**Arabidopsis thaliana rosette leaf proteome under copper, iron and combined copper–iron deficiency**

Arabidopsis Col-0 plants were grown in hydroponic culture and then given full nutrient medium, or medium lacking copper (with the chelator bathocuproine disulfonate), lacking iron, or lacking both, for 10 days before whole rosettes were harvested. Copper and iron are redox-active cofactors for photosynthetic electron transport, respiration and antioxidant enzymes, so shortage of either reshapes the chloroplast and metabolic machinery. The combined deficiency is studied because plant responses to simultaneous stresses are not simply the sum of the single responses.

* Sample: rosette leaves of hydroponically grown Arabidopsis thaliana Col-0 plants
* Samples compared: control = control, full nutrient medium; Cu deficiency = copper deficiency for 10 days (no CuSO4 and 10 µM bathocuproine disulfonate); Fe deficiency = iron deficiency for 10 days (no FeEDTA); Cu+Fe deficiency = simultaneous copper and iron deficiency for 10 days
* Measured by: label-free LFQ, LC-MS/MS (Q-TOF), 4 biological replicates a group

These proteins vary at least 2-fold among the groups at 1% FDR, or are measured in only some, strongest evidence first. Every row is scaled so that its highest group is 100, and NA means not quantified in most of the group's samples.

gene name	protein	control	Cu deficiency	Fe deficiency	Cu+Fe deficiency
ENH1	Rubredoxin family protein	89	100	4	2
FDC1	Ferredoxin C 1, chloroplastic	100	88	3	6
FD2	Ferredoxin-2, chloroplastic	100	24	5	7
CDI	Protein CDI	8	4	77	100
CHI	Endochitinase CHI	2	10	100	46
APR2	5'-adenylylsulfate reductase 2, chloroplastic	99	100	12	13
ACO1	Aconitate hydratase 1	82	100	9	8
ALAAT2	Alanine aminotransferase 2, mitochondrial	15	9	55	100
APXS	L-ascorbate peroxidase S, chloroplastic/mitochondrial	100	96	20	30
CAT3	Catalase-3	100	92	14	12
FSD1	Superoxide dismutase [Fe] 1, chloroplastic	91	100	17	22
HIR2	Hypersensitive-induced response protein 2	20	16	100	80
AED1	Aspartyl protease AED1	26	10	100	55
ABCI6	ABC transporter I family member 6, chloroplastic	89	100	26	29
FTRA2	Ferredoxin-thioredoxin reductase subunit A2, chloroplastic	100	89	24	31
PAP8	Probable plastid-lipid-associated protein 8, chloroplastic	100	98	28	32
PORB	Protochlorophyllide reductase B, chloroplastic	99	100	30	20
PTAC16	Protein PLASTID TRANSCRIPTIONALLY ACTIVE 16, chloroplastic	95	100	22	24
petC	Cytochrome b6-f complex iron-sulfur subunit, chloroplastic	97	100	23	23
petA	Cytochrome f	91	100	27	18
MJC20.18	Uncharacterized protein At5g42070	100	89	28	23
SIR	Assimilatory sulfite reductase (ferredoxin), chloroplastic	92	100	15	17
APX1	L-ascorbate peroxidase 1, cytosolic	97	100	27	31
SSU1	3-isopropylmalate dehydratase small subunit 1	94	100	32	45
At2g37690	phosphoribosylaminoimidazole carboxylase	32	31	88	100
PSAE1	Photosystem I reaction center subunit IV A, chloroplastic	89	100	22	17
CHR12	Probable ATP-dependent DNA helicase CHR12	48	10	100	82
NDB2	External alternative NAD(P)H-ubiquinone oxidoreductase B2, mitochondrial	25	24	78	100
petB	Cytochrome b6	74	100	31	20
psaC	Photosystem I iron-sulfur center	95	100	29	35
At3g08943	ARM repeat superfamily protein	35	32	93	100
PSBQ2	Oxygen-evolving enhancer protein 3-2, chloroplastic	100	91	23	24
PER42	Peroxidase 42	35	32	72	100
ndhM	NAD(P)H-quinone oxidoreductase subunit M, chloroplastic	87	100	30	34
ndhN	NAD(P)H-quinone oxidoreductase subunit N, chloroplastic	89	100	33	31
LHCA3	Photosystem I chlorophyll a/b-binding protein 3-1, chloroplastic	91	100	30	32
IIL1	3-isopropylmalate dehydratase large subunit, chloroplastic	100	100	36	43
YCF54	Protein YCF54, chloroplastic	100	99	44	37
PSAD2/psaD1	Photosystem I reaction center subunit II-2, chloroplastic	100	98	30	29
PSAH2	Photosystem I reaction center subunit VI-2, chloroplastic	100	99	32	24
PSAN	Photosystem I reaction center subunit N, chloroplastic	100	97	28	31
At1g55450	S-adenosyl-L-methionine-dependent methyltransferases superfamily protein	NA	28	100	53
LHCA2	Photosystem I chlorophyll a/b-binding protein 2, chloroplastic	80	100	30	31
THIC	Phosphomethylpyrimidine synthase, chloroplastic	89	100	28	30
GLN1-1	Glutamine synthetase cytosolic isozyme 1-1	37	29	100	87
FTRC	Ferredoxin-thioredoxin reductase catalytic chain, chloroplastic	82	100	29	37
APP1	Aminopeptidase P1	35	36	82	100
NIR1	Ferredoxin--nitrite reductase, chloroplastic	94	100	35	42
PSAF	Photosystem I reaction center subunit III, chloroplastic	93	100	31	38
PNSL1	Photosynthetic NDH subunit of lumenal location 1, chloroplastic	80	100	25	22
At1g75040	Pathogenesis-related protein 5	32	15	100	66
CRD1	Magnesium-protoporphyrin IX monomethyl ester [oxidative] cyclase, chloroplastic	89	100	44	38
NAP1;3	Nucleosome assembly protein 1;3	32	24	89	100
rps15	Small ribosomal subunit protein uS15c	100	89	39	25
ASP2	Aspartate aminotransferase, cytoplasmic isozyme 1	40	40	76	100
PSAL	Photosystem I reaction center subunit XI, chloroplastic	78	100	32	23
FLAP1	FLUCTUATING-LIGHT-ACCLIMATION protein 1, chloroplastic	19	18	100	34
SOX	Sulfite oxidase	100	82	27	27
T7O23.14	Aminoacylase-1	30	25	50	100
PORC	Protochlorophyllide reductase C, chloroplastic	88	100	39	31
PSAG	Photosystem I reaction center subunit V, chloroplastic	85	100	26	35
ndhU	NAD(P)H-quinone oxidoreductase subunit U, chloroplastic	86	100	32	38
APA1	Aspartic proteinase A1	44	41	83	100
At5g25754	Eukaryotic translation initiation factor 3 subunit L	31	27	80	100
PSBP1	Oxygen-evolving enhancer protein 2-1, chloroplastic	93	100	42	34
rps18	Small ribosomal subunit protein bS18c	100	96	44	24
SKD1	Protein SUPPRESSOR OF K(+) TRANSPORT GROWTH DEFECT 1	42	39	70	100
PSBR	Photosystem II 10 kDa polypeptide, chloroplastic	92	100	41	36
PNSB2	Photosynthetic NDH subunit of subcomplex B 2, chloroplastic	91	100	35	33
HSP70-9	Heat shock 70 kDa protein 9, mitochondrial	44	42	70	100
CURT1B	Protein CURVATURE THYLAKOID 1B, chloroplastic	98	100	45	51
LHCA1	Chlorophyll a-b binding protein 6, chloroplastic	81	100	37	36
ndhK	NAD(P)H-quinone oxidoreductase subunit K, chloroplastic	78	100	42	30
CHLM	Magnesium protoporphyrin IX methyltransferase, chloroplastic	97	100	45	48
PSBO1	Oxygen-evolving enhancer protein 1-1, chloroplastic	95	100	41	45
SYP71	Syntaxin-71	43	46	84	100
MMT1	Methionine S-methyltransferase	36	44	91	100
At3g02880	Probable inactive receptor kinase At3g02880	43	34	79	100
ATS1	Glycerol-3-phosphate acyltransferase, chloroplastic	92	100	39	38
FAB2	Stearoyl-[acyl-carrier-protein] 9-desaturase 7, chloroplastic	90	100	34	39
At4g18440	Adenylosuccinate lyase	100	94	38	50
XTH6	Probable xyloglucan endotransglucosylase/hydrolase protein 6	90	100	35	55
CRK8	Cysteine-rich receptor-like protein kinase 8	37	32	71	100
EGC2	EG45-like domain containing protein 2	19	19	100	24
AGT1	Serine--glyoxylate aminotransferase	97	100	51	44
At2g36580	Pyruvate kinase	39	40	100	96
RPN9B	26S proteasome non-ATPase regulatory subunit 13 homolog B	35	42	93	100
WAK1/WAK4/WAK3	Wall-associated receptor kinase 1	31	29	100	43
PTAC5	Protein disulfide isomerase pTAC5, chloroplastic	95	100	54	43
RPE	Ribulose-5-phosphate-3-epimerase, chloroplastic	95	100	47	59
At4g12290	Amine oxidase	42	33	100	97
rpl16	Large ribosomal subunit protein uL16c	100	93	60	32
PAP2	Probable plastid-lipid-associated protein 2, chloroplastic	48	45	97	100
RPS16-1	Small ribosomal subunit protein bS16cy	100	90	56	38
PYRB	Aspartate carbamoyltransferase, chloroplastic	53	45	88	100
PSAE2	Photosystem I reaction center subunit IV B, chloroplastic	100	94	36	46
AED3	Aspartyl protease AED3	92	100	42	52
PIFI	Post-illumination chlorophyll fluorescence increase	100	87	44	41
FNRL	F9L1.8 protein	96	100	48	53
BAM2	Beta-amylase 2, chloroplastic	41	33	100	98
OEP24B	Outer envelope pore protein 24B, chloroplastic	42	61	100	96
GSL-OH	Probable 2-oxoacid dependent dioxygenase	39	45	74	100
PNSB1	Photosynthetic NDH subunit of subcomplex B 1, chloroplastic	83	100	51	45
rps5	Small ribosomal subunit protein uS5c	100	84	62	39
FBA5	Fructose-bisphosphate aldolase 5, cytosolic	91	100	47	49
RBB1	A-kinase anchor-like protein	69	100	39	34
LHCA4	Chlorophyll a-b binding protein 4, chloroplastic	83	100	39	39
At2g14610	Pathogenesis-related protein 1	40	25	100	80
SLP1	SPFH/Band 7/PHB domain-containing membrane-associated protein family	33	35	84	100
PNSL4	Photosynthetic NDH subunit of lumenal location 4, chloroplastic	99	100	52	37
CP12-2	Calvin cycle protein CP12-2, chloroplastic	100	92	29	47
AKR4C8	Aldo-keto reductase family 4 member C8	31	23	53	100
AK2/AK3	Aspartokinase 2, chloroplastic	67	100	39	41
TRN1	Transportin-1	41	44	90	100
psbD	Photosystem II D2 protein	81	100	68	23
PNSL3	Photosynthetic NDH subunit of lumenal location 3, chloroplastic	100	94	43	39
RAF1.1	Rubisco accumulation factor 1.1, chloroplastic	100	100	52	49
LHCB6	Chlorophyll a-b binding protein, chloroplastic	86	100	38	43
RPS6	Small ribosomal subunit protein bS6c	100	100	61	43
SKL1	Probable inactive shikimate kinase like 1, chloroplastic	98	100	51	49
CAO	Signal recognition particle 43 kDa protein, chloroplastic	100	96	43	44
At4g17560	Large ribosomal subunit protein bL19cz	100	85	67	40
ABCI8	Iron-sulfur cluster assembly SufBD family protein ABCI8, chloroplastic	84	100	36	43
At1g68590	Small ribosomal subunit protein cS23z	100	76	61	32
PIP1-2/PIP1-3/PIP1-1	Aquaporin PIP1-2	55	62	100	26
LHCB3	Chlorophyll a-b binding protein 3, chloroplastic	90	100	43	52
CATHB3	Cathepsin B-like protease 3	56	45	86	100
At3g59780	Rhodanese/Cell cycle control phosphatase superfamily protein	82	100	44	56
SCPL49	Serine carboxypeptidase-like 49	52	46	82	100
ORP3C	Oxysterol-binding protein-related protein 3C	45	48	83	100
UGT72B1	UDP-glycosyltransferase 72B1	98	100	42	38
AHB2	Anaerobic nitrite reductase AHB2	100	96	50	54
PSBO2	Oxygen-evolving enhancer protein 1-2, chloroplastic	96	100	47	49
COR15B	Protein COLD-REGULATED 15B, chloroplastic	99	100	38	39
psaB	Photosystem I P700 chlorophyll a apoprotein A2	73	100	40	25
RHD3	Protein ROOT HAIR DEFECTIVE 3	42	47	87	100
At1g62780	Dimethylallyl, adenosine tRNA methylthiotransferase	100	92	52	47
MCD7.8	Pyruvate kinase	34	32	100	91
EMB1027	Arginine--tRNA ligase, chloroplastic/mitochondrial	48	50	82	100
CHLP	Geranylgeranyl diphosphate reductase, chloroplastic	90	100	49	46
CYTB5-C	Cytochrome B5 isoform C	100	87	39	42
At4g28740	LOW PSII ACCUMULATION-like protein	42	44	90	100
SYP121	Syntaxin-121	50	43	100	86
rps7-A	Small ribosomal subunit protein uS7cz/uS7cy	100	93	50	30
psbE	Cytochrome b559 subunit alpha	88	100	49	45
RPL3A	Large ribosomal subunit protein uL3c	100	96	64	49
MED24.18	Thioredoxin family protein	88	100	48	46
CYP706A2	Cytochrome P450 - like protein	100	91	64	37
RPL31	Large ribosomal subunit protein bL31c	100	93	61	48
AAE3	Oxalate--CoA ligase	49	49	72	100
ALDH7B4	Aldehyde dehydrogenase family 7 member B4	34	43	71	100
PDC2	Pyruvate decarboxylase 2	38	47	100	74
NHL3	NDR1/HIN1-like protein 3	38	40	100	87
PDH-E1 ALPHA	Pyruvate dehydrogenase E1 component subunit alpha-3, chloroplastic	97	100	47	56
AILP1	Aluminum induced protein with YGL and LRDR motifs	58	50	100	99
PYD1	Dihydropyrimidine dehydrogenase (NADP(+)), chloroplastic	47	46	99	100
psbA	Photosystem II protein D1	88	100	57	33
CP12-1	Calvin cycle protein CP12-1, chloroplastic	100	74	38	74
ndhH	NAD(P)H-quinone oxidoreductase subunit H, chloroplastic	82	100	39	43
TIC62	Protein TIC 62, chloroplastic	71	100	86	26
F4F15.340	AT3g52230/F4F15_340	40	40	100	89
PNSL2	Photosynthetic NDH subunit of lumenal location 2, chloroplastic	95	100	53	49
RD29A	Low-temperature-induced 78 kDa protein	100	100	40	46
CHLH	Magnesium-chelatase subunit ChlH, chloroplastic	88	100	52	40
OTU1	OVARIAN TUMOR DOMAIN-containing deubiquitinating enzyme 1	NA	42	70	100
KEA1	K(+) efflux antiporter 1, chloroplastic	41	66	100	70
RTNLB1	Reticulon-like protein B1	34	37	100	81
At1g74260	Probable phosphoribosylformylglycinamidine synthase, chloroplastic/mitochondrial	52	28	67	100
FOLD4	Bifunctional protein FolD 4, chloroplastic	49	50	99	100
psaA	Photosystem I P700 chlorophyll a apoprotein A1	72	100	44	29
RBCS-3B/RBCS-2B	Ribulose bisphosphate carboxylase small subunit 3B, chloroplastic	93	100	64	45
psbB	Photosystem II CP47 reaction center protein	80	100	57	34
SAM2	S-adenosylmethionine synthase 2	86	100	46	45
RPS17	Small ribosomal subunit protein uS17c	100	97	63	50
RD19C	Probable cysteine protease RD19C	34	NA	84	100
AOC2/AOC1	Allene oxide cyclase 2, chloroplastic	100	82	52	43
FIP	AT5g02160	85	100	51	45
COR15A	Protein COLD-REGULATED 15A, chloroplastic	95	100	41	55
rps14	Small ribosomal subunit protein uS14c	96	100	61	35
GSTF6	Glutathione S-transferase F6	53	41	100	57
T19K24.17	Molybdenum cofactor sulfurase family protein	100	94	50	47
At2g45060	Alanine-tRNA ligase	100	100	40	54
At2g10940	At2g10940/F15K19.1	84	100	62	42
HIR3	Hypersensitive-induced response protein 3	NA	33	100	81
At5g10920	Argininosuccinate lyase, chloroplastic	53	41	98	100
SHM2	Serine hydroxymethyltransferase 2, mitochondrial	49	40	67	100
At4g13360	3-hydroxyisobutyryl-CoA hydrolase-like protein 3, mitochondrial	43	61	79	100
RPL27	Large ribosomal subunit protein bL27c	100	99	75	49
psbC	Photosystem II CP43 reaction center protein	83	100	53	47
TIL	Temperature-induced lipocalin-1	44	45	69	100
PSRP5	Large ribosomal subunit protein cL37	100	95	51	45
RAF1.2	Rubisco accumulation factor 1.2, chloroplastic	100	80	39	37
At4g29680	Alkaline-phosphatase-like family protein	52	50	68	100
PUR5	Phosphoribosylformylglycinamidine cyclo-ligase, chloroplastic	47	49	100	99
NAP1;2	Nucleosome assembly protein 1;2	39	43	92	100
GDH2	Glutamate dehydrogenase 2	50	46	92	100
RBP45A	Polyadenylate-binding protein RBP45A	43	41	75	100
FUM2	Fumarate hydratase 2	80	100	38	45
ndhS	NAD(P)H-quinone oxidoreductase subunit S, chloroplastic	100	72	NA	43
MORF8	Multiple organellar RNA editing factor 8, chloroplastic/mitochondrial	50	50	100	NA
rps19	Small ribosomal subunit protein uS19c	100	97	55	43
rps11	Small ribosomal subunit protein uS11c	90	100	68	35
ABCG36	ABC transporter G family member 36	38	35	100	45
APE1		91	100	65	49
T18N14.110	Pulmonary surfactant-associated protein B	49	45	71	100
LTD	Protein LHCP TRANSLOCATION DEFECT	64	100	44	51
PSRP6	Large ribosomal subunit protein cL38	89	100	63	37
LHCB4.1	Chlorophyll a-b binding protein CP29.1, chloroplastic	83	100	50	45
CAT2	Catalase-2	98	100	50	41
NAP1;1	Nucleosome assembly protein 1;1	40	42	86	100
At1g19130	RmlC-like jelly roll fold protein	44	43	49	100
IGPS	Indole-3-glycerol phosphate synthase, chloroplastic	65	43	81	100
BCAT4	Methionine aminotransferase BCAT4	43	47	54	100
ACLA-1	ATP-citrate synthase alpha chain protein 1	90	100	47	65
F18L15.150		56	42	86	100
rps4	Small ribosomal subunit protein uS4c	100	92	44	45
At2g03510	Expressed protein	70	48	91	100
At4g36700	Vicilin-like seed storage protein At4g36700	NA	NA	49	100
At1g33040	Nascent polypeptide-associated complex subunit alpha-like protein 5	100	86	67	47
GATC	Glutamyl-tRNA(Gln) amidotransferase subunit C, chloroplastic/mitochondrial	94	100	61	45
TMN9/TMN8	Transmembrane 9 superfamily member 9	44	69	100	66
IDH2	Isocitrate dehydrogenase [NAD] regulatory subunit 2, mitochondrial	52	47	100	89
RPL12C/RPL12A	Large ribosomal subunit protein bL12cx	100	91	65	50
OVA6	Proline--tRNA ligase, chloroplastic/mitochondrial	80	95	100	49
BGLU26	Beta-glucosidase 26, peroxisomal	49	47	100	73
LHCB4.2	Chlorophyll a-b binding protein CP29.2, chloroplastic	85	100	49	46
RHM1	Trifunctional UDP-glucose 4,6-dehydratase/UDP-4-keto-6-deoxy-D-glucose 3,5-epimerase/UDP-4-keto-L-rhamnose-reductase RHM1	100	93	49	45
F15G16.210	Eukaryotic aspartyl protease family protein	100	83	56	44
At4g36195	Prolyl carboxypeptidase like protein	54	47	78	100
LLP	Lectin-like protein	100	88	76	49
GLX2-4	Probable hydroxyacylglutathione hydrolase 2, chloroplastic	46	NA	93	100
2-OXOGLUTARATE	2-oxoglutarate (2OG) and Fe(II)-dependent oxygenase superfamily protein	52	44	100	80
LEC	Lectin-like protein LEC	47	50	100	66
TIP1-2	Aquaporin TIP1-2	50	86	100	78
CEQORH	Chloroplast envelope quinone oxidoreductase homolog	48	59	78	100
petD	Cytochrome b6-f complex subunit 4	68	100	NA	NA
F13I12.120	Thylakoid soluble phosphoprotein	86	100	NA	NA

Many iron-containing proteins are strongly reduced under both treatments lacking iron. These include ferredoxins, iron superoxide dismutase FSD1, the cytochrome b6f subunits, the photosystem I iron–sulfur centre, sulfite reductase, 5'-adenylylsulfate reductase, aconitase and the haem enzymes catalase and ascorbate peroxidase. Cytosolic aspartate aminotransferase ASP2 and several proteases and stress proteins are higher under iron-limiting conditions, with ASP2 highest under the double deficiency.